Proteome of human HL-60 clone 15 cells before and after butyrate differentiation, with or without IL-5

HL-60 clone 15 is a subline of the human promyelocytic leukaemia line HL-60. Kept in slightly alkaline medium, it can be pushed toward eosinophil-like cells with sodium butyrate, a histone deacetylase inhibitor. Here undifferentiated cells were compared with cells differentiated for five days with butyrate alone or with butyrate plus IL-5, the main eosinophil growth and survival cytokine.

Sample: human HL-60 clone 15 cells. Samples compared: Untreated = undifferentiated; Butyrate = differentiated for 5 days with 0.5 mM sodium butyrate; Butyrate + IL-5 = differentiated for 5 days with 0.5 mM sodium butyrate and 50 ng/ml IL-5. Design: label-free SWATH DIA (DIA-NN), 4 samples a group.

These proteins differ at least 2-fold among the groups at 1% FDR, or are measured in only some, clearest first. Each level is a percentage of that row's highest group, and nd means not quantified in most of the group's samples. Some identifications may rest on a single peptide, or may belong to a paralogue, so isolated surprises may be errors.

- HPGD [Untreated = 7, Butyrate = 33, Butyrate + IL-5 = 100]
- CKB [Untreated = 13, Butyrate = 75, Butyrate + IL-5 = 100]
- ADGRE2 [Untreated = 14, Butyrate = 83, Butyrate + IL-5 = 100]
- DNASE2 [Untreated = 18, Butyrate = 95, Butyrate + IL-5 = 100]
- GNB3/GNB1/GNB2/… [Untreated = 12, Butyrate = 84, Butyrate + IL-5 = 100]
- IGLL1 [Untreated = 100, Butyrate = 16, Butyrate + IL-5 = 15]
- HK1 [Untreated = 25, Butyrate = 87, Butyrate + IL-5 = 100]
- FTH1 [Untreated = 17, Butyrate = 65, Butyrate + IL-5 = 100]
- AHNAK [Untreated = 21, Butyrate = 73, Butyrate + IL-5 = 100]
- FCGR2B [Untreated = 12, Butyrate = 46, Butyrate + IL-5 = 100]
- Q6ZSR9, Uncharacterized protein FLJ45252 [Untreated = 18, Butyrate = 61, Butyrate + IL-5 = 100]
- FTL [Untreated = 23, Butyrate = 81, Butyrate + IL-5 = 100]
- HMGCS1 [Untreated = 100, Butyrate = 24, Butyrate + IL-5 = 30]
- FDFT1 [Untreated = 100, Butyrate = 19, Butyrate + IL-5 = 19]
- CYB5R1 [Untreated = 24, Butyrate = 81, Butyrate + IL-5 = 100]
- DEFA3 [Untreated = 100, Butyrate = 38, Butyrate + IL-5 = 24]
- CTSB [Untreated = 27, Butyrate = 83, Butyrate + IL-5 = 100]
- TPM4 [Untreated = 28, Butyrate = 82, Butyrate + IL-5 = 100]
- LGALS1 [Untreated = 27, Butyrate = 79, Butyrate + IL-5 = 100]
- GGT3P/GGT1/GGT2P [Untreated = 31, Butyrate = 91, Butyrate + IL-5 = 100]
- CES1 [Untreated = 29, Butyrate = 100, Butyrate + IL-5 = 85]
- CTSG [Untreated = 100, Butyrate = 44, Butyrate + IL-5 = 33]
- PTMS [Untreated = 24, Butyrate = 75, Butyrate + IL-5 = 100]
- TFRC [Untreated = 100, Butyrate = 36, Butyrate + IL-5 = 33]
- PSAT1 [Untreated = 100, Butyrate = 34, Butyrate + IL-5 = 33]
- LRPAP1 [Untreated = 35, Butyrate = 85, Butyrate + IL-5 = 100]
- ITGAX [Untreated = 26, Butyrate = 91, Butyrate + IL-5 = 100]
- ANPEP [Untreated = 36, Butyrate = 100, Butyrate + IL-5 = 87]
- SLC2A3/SLC2A14 [Untreated = 28, Butyrate = 76, Butyrate + IL-5 = 100]
- ENO2 [Untreated = 26, Butyrate = 76, Butyrate + IL-5 = 100]
- SH3BGRL3 [Untreated = 34, Butyrate = 77, Butyrate + IL-5 = 100]
- SCD [Untreated = 100, Butyrate = 34, Butyrate + IL-5 = 31]
- FUCA1 [Untreated = 37, Butyrate = 100, Butyrate + IL-5 = 79]
- SAMSN1 [Untreated = 32, Butyrate = 51, Butyrate + IL-5 = 100]
- CR1 [Untreated = 34, Butyrate = 100, Butyrate + IL-5 = 88]
- CYP51A1 [Untreated = 100, Butyrate = 34, Butyrate + IL-5 = 41]
- FADS1 [Untreated = 100, Butyrate = 33, Butyrate + IL-5 = 45]
- GM2A [Untreated = 37, Butyrate = 96, Butyrate + IL-5 = 100]
- PSMB9 [Untreated = 36, Butyrate = 100, Butyrate + IL-5 = 88]
- UAP1 [Untreated = 100, Butyrate = 42, Butyrate + IL-5 = 40]
- ACTG1/ACTA1 [Untreated = 42, Butyrate = 88, Butyrate + IL-5 = 100]
- PDLIM7 [Untreated = 43, Butyrate = 90, Butyrate + IL-5 = 100]
- IFI30 [Untreated = 37, Butyrate = 100, Butyrate + IL-5 = 89]
- TPM2/TPM4 [Untreated = 20, Butyrate = 59, Butyrate + IL-5 = 100]
- CAPG [Untreated = 38, Butyrate = 100, Butyrate + IL-5 = 98]
- ATP6V0C [Untreated = 20, Butyrate = 100, Butyrate + IL-5 = 100]
- TMEM154 [Untreated = 26, Butyrate = 79, Butyrate + IL-5 = 100]
- SQLE [Untreated = 100, Butyrate = 36, Butyrate + IL-5 = 36]
- LGALS3 [Untreated = 41, Butyrate = 89, Butyrate + IL-5 = 100]
- IFITM2 [Untreated = 36, Butyrate = 87, Butyrate + IL-5 = 100]
- HLA-C [Untreated = 41, Butyrate = 100, Butyrate + IL-5 = 83]
- ACTA1 [Untreated = 45, Butyrate = 100, Butyrate + IL-5 = 97]
- ASNS [Untreated = 100, Butyrate = 34, Butyrate + IL-5 = 33]
- LSS [Untreated = 100, Butyrate = 41, Butyrate + IL-5 = 42]
- CRIP1 [Untreated = 40, Butyrate = 93, Butyrate + IL-5 = 100]
- TYMP [Untreated = 37, Butyrate = 100, Butyrate + IL-5 = 100]
- ELANE [Untreated = 100, Butyrate = 49, Butyrate + IL-5 = 40]
- SLC27A2 [Untreated = 45, Butyrate = 86, Butyrate + IL-5 = 100]
- TMT1A [Untreated = 39, Butyrate = 100, Butyrate + IL-5 = 95]
- TNFRSF1B [Untreated = 40, Butyrate = 100, Butyrate + IL-5 = 99]
- RENBP [Untreated = 24, Butyrate = 96, Butyrate + IL-5 = 100]
- TTYH3 [Untreated = 33, Butyrate = 76, Butyrate + IL-5 = 100]
- GALM [Untreated = 40, Butyrate = 100, Butyrate + IL-5 = 86]
- CETN2 [Untreated = 100, Butyrate = 32, Butyrate + IL-5 = 61]
- CEACAM1/CEACAM8 [Untreated = 100, Butyrate = 45, Butyrate + IL-5 = 31]
- DECR1 [Untreated = 44, Butyrate = 97, Butyrate + IL-5 = 100]
- SLC38A2 [Untreated = 100, Butyrate = 26, Butyrate + IL-5 = 27]
- CD53 [Untreated = 38, Butyrate = 95, Butyrate + IL-5 = 100]
- ANXA1 [Untreated = 39, Butyrate = 75, Butyrate + IL-5 = 100]
- RASGRP2 [Untreated = 100, Butyrate = 50, Butyrate + IL-5 = 40]
- CLC [Untreated = 35, Butyrate = 56, Butyrate + IL-5 = 100]
- SCAMP2 [Untreated = 45, Butyrate = 100, Butyrate + IL-5 = 99]
- CEBPE [Untreated = 100, Butyrate = 65, Butyrate + IL-5 = 40]
- NDRG1 [Untreated = 44, Butyrate = 92, Butyrate + IL-5 = 100]
- BLVRB [Untreated = 45, Butyrate = 100, Butyrate + IL-5 = 87]
- CASP1 [Untreated = 49, Butyrate = 92, Butyrate + IL-5 = 100]
- PRTN3 [Untreated = 100, Butyrate = 65, Butyrate + IL-5 = 50]
- TIMM8B [Untreated = 100, Butyrate = 43, Butyrate + IL-5 = 42]
- SDCBP [Untreated = 43, Butyrate = 82, Butyrate + IL-5 = 100]
- SLC2A13 [Untreated = 100, Butyrate = 54, Butyrate + IL-5 = 49]
- SEPHS2 [Untreated = 48, Butyrate = 98, Butyrate + IL-5 = 100]
- IREB2 [Untreated = 100, Butyrate = 49, Butyrate + IL-5 = 38]
- RETN [Untreated = 100, Butyrate = 83, Butyrate + IL-5 = 45]
- SWAP70 [Untreated = 49, Butyrate = 87, Butyrate + IL-5 = 100]
- CD55 [Untreated = 39, Butyrate = 98, Butyrate + IL-5 = 100]
- ERG28 [Untreated = 100, Butyrate = 23, Butyrate + IL-5 = 28]
- SLC1A5 [Untreated = 100, Butyrate = 54, Butyrate + IL-5 = 49]
- CEBPB [Untreated = 35, Butyrate = 70, Butyrate + IL-5 = 100]
- METAP2 [Untreated = 100, Butyrate = 49, Butyrate + IL-5 = 38]
- ITGB2 [Untreated = 48, Butyrate = 93, Butyrate + IL-5 = 100]
- GLO1 [Untreated = 39, Butyrate = 71, Butyrate + IL-5 = 100]
- CHAF1B [Untreated = 100, Butyrate = 39, Butyrate + IL-5 = 67]
- PTPRE [Untreated = 45, Butyrate = 90, Butyrate + IL-5 = 100]
- CNIH4 [Untreated = 34, Butyrate = 100, Butyrate + IL-5 = 97]
- ACSL4 [Untreated = 50, Butyrate = 77, Butyrate + IL-5 = 100]
- NEU1 [Untreated = 100, Butyrate = 41, Butyrate + IL-5 = 36]
- PREX1 [Untreated = 46, Butyrate = 100, Butyrate + IL-5 = 98]
- CDK6 [Untreated = 100, Butyrate = 50, Butyrate + IL-5 = 45]
- NSDHL [Untreated = 100, Butyrate = 50, Butyrate + IL-5 = 54]
- PRKD2 [Untreated = 40, Butyrate = 55, Butyrate + IL-5 = 100]
- EPX [Untreated = 42, Butyrate = 95, Butyrate + IL-5 = 100]
- STX3 [Untreated = 42, Butyrate = 90, Butyrate + IL-5 = 100]
- GBP2 [Untreated = 35, Butyrate = 82, Butyrate + IL-5 = 100]
- TK1 [Untreated = 100, Butyrate = 49, Butyrate + IL-5 = 53]
- RNASE2 [Untreated = 50, Butyrate = 100, Butyrate + IL-5 = 77]
- IL16 [Untreated = 42, Butyrate = 78, Butyrate + IL-5 = 100]
- RAC2/RAC3/RAC1 [Untreated = 48, Butyrate = 97, Butyrate + IL-5 = 100]
- ABCC1 [Untreated = 50, Butyrate = 92, Butyrate + IL-5 = 100]
- HSDL2 [Untreated = 49, Butyrate = 95, Butyrate + IL-5 = 100]
- ASMTL [Untreated = 42, Butyrate = 78, Butyrate + IL-5 = 100]
- FBP1 [Untreated = 49, Butyrate = 97, Butyrate + IL-5 = 100]
- NUCB1 [Untreated = 45, Butyrate = 91, Butyrate + IL-5 = 100]
- PRKCB [Untreated = 46, Butyrate = 100, Butyrate + IL-5 = 98]
- POLR3A [Untreated = 100, Butyrate = 44, Butyrate + IL-5 = 68]
- NRM [Untreated = 39, Butyrate = 80, Butyrate + IL-5 = 100]
- SASH3 [Untreated = 48, Butyrate = 100, Butyrate + IL-5 = 98]
- SMAD4 [Untreated = 100, Butyrate = 43, Butyrate + IL-5 = 49]
- TXNIP [Untreated = 48, Butyrate = 100, Butyrate + IL-5 = 99]
- PNPLA6 [Untreated = 48, Butyrate = 75, Butyrate + IL-5 = 100]
- DDX47 [Untreated = 100, Butyrate = 48, Butyrate + IL-5 = 42]
- FBP2 [Untreated = 41, Butyrate = 100, Butyrate + IL-5 = 81]
- TYMS [Untreated = 100, Butyrate = 42, Butyrate + IL-5 = 41]
- DUS3L [Untreated = 100, Butyrate = 42, Butyrate + IL-5 = 56]
- KEAP1 [Untreated = 100, Butyrate = 39, Butyrate + IL-5 = 38]
- ITGB5 [Untreated = 48, Butyrate = 87, Butyrate + IL-5 = 100]
- SIGLEC5 [Untreated = 41, Butyrate = 85, Butyrate + IL-5 = 100]
- DHRS1 [Untreated = 39, Butyrate = 100, Butyrate + IL-5 = 100]
- ACTBL2 [Untreated = 45, Butyrate = 86, Butyrate + IL-5 = 100]
- ACSS2 [Untreated = 100, Butyrate = 42, Butyrate + IL-5 = 45]
- APBB1IP [Untreated = 47, Butyrate = 88, Butyrate + IL-5 = 100]
- RAB31/RAB22A [Untreated = 49, Butyrate = 100, Butyrate + IL-5 = 100]
- GLUL [Untreated = 47, Butyrate = 71, Butyrate + IL-5 = 100]
- YBX3/YBX1 [Untreated = 49, Butyrate = 90, Butyrate + IL-5 = 100]
- DBI [Untreated = 47, Butyrate = 94, Butyrate + IL-5 = 100]
- UHRF1 [Untreated = 100, Butyrate = 54, Butyrate + IL-5 = 47]
- DHPS [Untreated = 100, Butyrate = 64, Butyrate + IL-5 = 39]
- SLC7A1 [Untreated = 100, Butyrate = 55, Butyrate + IL-5 = 48]
- RAC1 [Untreated = 43, Butyrate = 87, Butyrate + IL-5 = 100]
- LDLR [Untreated = 100, Butyrate = 43, Butyrate + IL-5 = 60]
- PTGR1 [Untreated = 43, Butyrate = 100, Butyrate + IL-5 = 85]
- TRAM1 [Untreated = 100, Butyrate = 49, Butyrate + IL-5 = 53]
- ALG3 [Untreated = 100, Butyrate = 43, Butyrate + IL-5 = 36]
- URB1 [Untreated = 100, Butyrate = 40, Butyrate + IL-5 = 44]
- SLC44A1 [Untreated = 50, Butyrate = 99, Butyrate + IL-5 = 100]
- PRAM1 [Untreated = 100, Butyrate = 84, Butyrate + IL-5 = 42]
- BRD1 [Untreated = 100, Butyrate = 31, Butyrate + IL-5 = 44]
- KIF22 [Untreated = 100, Butyrate = 46, Butyrate + IL-5 = 55]
- PEA15 [Untreated = 42, Butyrate = 100, Butyrate + IL-5 = 90]
- FANCI [Untreated = 100, Butyrate = 47, Butyrate + IL-5 = 49]
- HVCN1 [Untreated = 47, Butyrate = 97, Butyrate + IL-5 = 100]
- ICAM1 [Untreated = 42, Butyrate = 88, Butyrate + IL-5 = 100]
- MMAB [Untreated = 100, Butyrate = 59, Butyrate + IL-5 = 48]
- SCLY [Untreated = 47, Butyrate = 100, Butyrate + IL-5 = 75]
- CHP1 [Untreated = 49, Butyrate = 81, Butyrate + IL-5 = 100]
- DAP [Untreated = 48, Butyrate = 100, Butyrate + IL-5 = 60]
- MTFP1 [Untreated = 100, Butyrate = 58, Butyrate + IL-5 = 48]
- MZT1 [Untreated = 100, Butyrate = 42, Butyrate + IL-5 = 95]
- PPAN [Untreated = 100, Butyrate = 48, Butyrate + IL-5 = 72]
- MOB3A [Untreated = 39, Butyrate = 100, Butyrate + IL-5 = 92]
- TBC1D23 [Untreated = 48, Butyrate = 97, Butyrate + IL-5 = 100]
- S1PR4 [Untreated = 100, Butyrate = 43, Butyrate + IL-5 = 73]
- ABT1 [Untreated = 100, Butyrate = 41, Butyrate + IL-5 = 49]
- UNG [Untreated = 100, Butyrate = 39, Butyrate + IL-5 = 51]
- TRMT1 [Untreated = 100, Butyrate = 45, Butyrate + IL-5 = 42]
- NOL10 [Untreated = 100, Butyrate = 45, Butyrate + IL-5 = 52]
- NCAPH [Untreated = 100, Butyrate = 48, Butyrate + IL-5 = 72]
- MFSD1 [Untreated = 100, Butyrate = 53, Butyrate + IL-5 = 49]
- CD300LF [Untreated = 46, Butyrate = 79, Butyrate + IL-5 = 100]
- TSTD1 [Untreated = 46, Butyrate = 100, Butyrate + IL-5 = 75]
- GNB2 [Untreated = 48, Butyrate = 98, Butyrate + IL-5 = 100]
- CDC45 [Untreated = 100, Butyrate = 41, Butyrate + IL-5 = 43]
- BCAT1 [Untreated = 100, Butyrate = 53, Butyrate + IL-5 = 49]
- MTMR3 [Untreated = 46, Butyrate = 100, Butyrate + IL-5 = 95]
- NOC4L [Untreated = 100, Butyrate = 50, Butyrate + IL-5 = 58]
- ASS1 [Untreated = 100, Butyrate = 51, Butyrate + IL-5 = 46]
- MT2A/MT1E/MT1G/… [Untreated = 40, Butyrate = 92, Butyrate + IL-5 = 100]
- NOL6 [Untreated = 100, Butyrate = 46, Butyrate + IL-5 = 48]
- DYNC2H1 [Untreated = 46, Butyrate = 91, Butyrate + IL-5 = 100]
- P2RX4 [Untreated = 45, Butyrate = 100, Butyrate + IL-5 = 81]
- ALOX5AP [Untreated = 50, Butyrate = 100, Butyrate + IL-5 = 71]
- PRNP [Untreated = 52, Butyrate = 40, Butyrate + IL-5 = 100]
- APP [Untreated = 100, Butyrate = 46, Butyrate + IL-5 = 46]
- PCM1 [Untreated = 100, Butyrate = 46, Butyrate + IL-5 = 51]
- KDELR2 [Untreated = 100, Butyrate = 41, Butyrate + IL-5 = 53]
- ARPP19 [Untreated = 46, Butyrate = 100, Butyrate + IL-5 = 90]
- ARSA [Untreated = 49, Butyrate = 100, Butyrate + IL-5 = 78]
- VKORC1 [Untreated = 47, Butyrate = 85, Butyrate + IL-5 = 100]
- NDUFS3 [Untreated = 45, Butyrate = 80, Butyrate + IL-5 = 100]
- ELOVL1 [Untreated = 100, Butyrate = 50, Butyrate + IL-5 = 61]
- FLOT1 [Untreated = 49, Butyrate = 100, Butyrate + IL-5 = 91]
- GPSM3 [Untreated = 48, Butyrate = 100, Butyrate + IL-5 = 93]
- URB2 [Untreated = 100, Butyrate = 46, Butyrate + IL-5 = 77]
- FCGR2A [Untreated = 46, Butyrate = 97, Butyrate + IL-5 = 100]
- DDX10 [Untreated = 100, Butyrate = 49, Butyrate + IL-5 = 50]
- NCAPG2 [Untreated = 100, Butyrate = 62, Butyrate + IL-5 = 47]
- UQCR10 [Untreated = 100, Butyrate = 63, Butyrate + IL-5 = 47]
- DDX31 [Untreated = 100, Butyrate = 48, Butyrate + IL-5 = 68]
- DDX49 [Untreated = 100, Butyrate = 48, Butyrate + IL-5 = 50]

Cholesterol-synthesis enzymes (HMGCS1, FDFT1), transferrin receptor and PSAT1 are highest in undifferentiated cells, which fits slower growth after differentiation. The azurophil granule proteins neutrophil defensin 3 and cathepsin G follow the same pattern. Ferritin chains, cathepsin B, the integrins ITGAX and ITGB2, and the adhesion receptor ADGRE2 rise with butyrate, and most reach their maximum when IL-5 is added.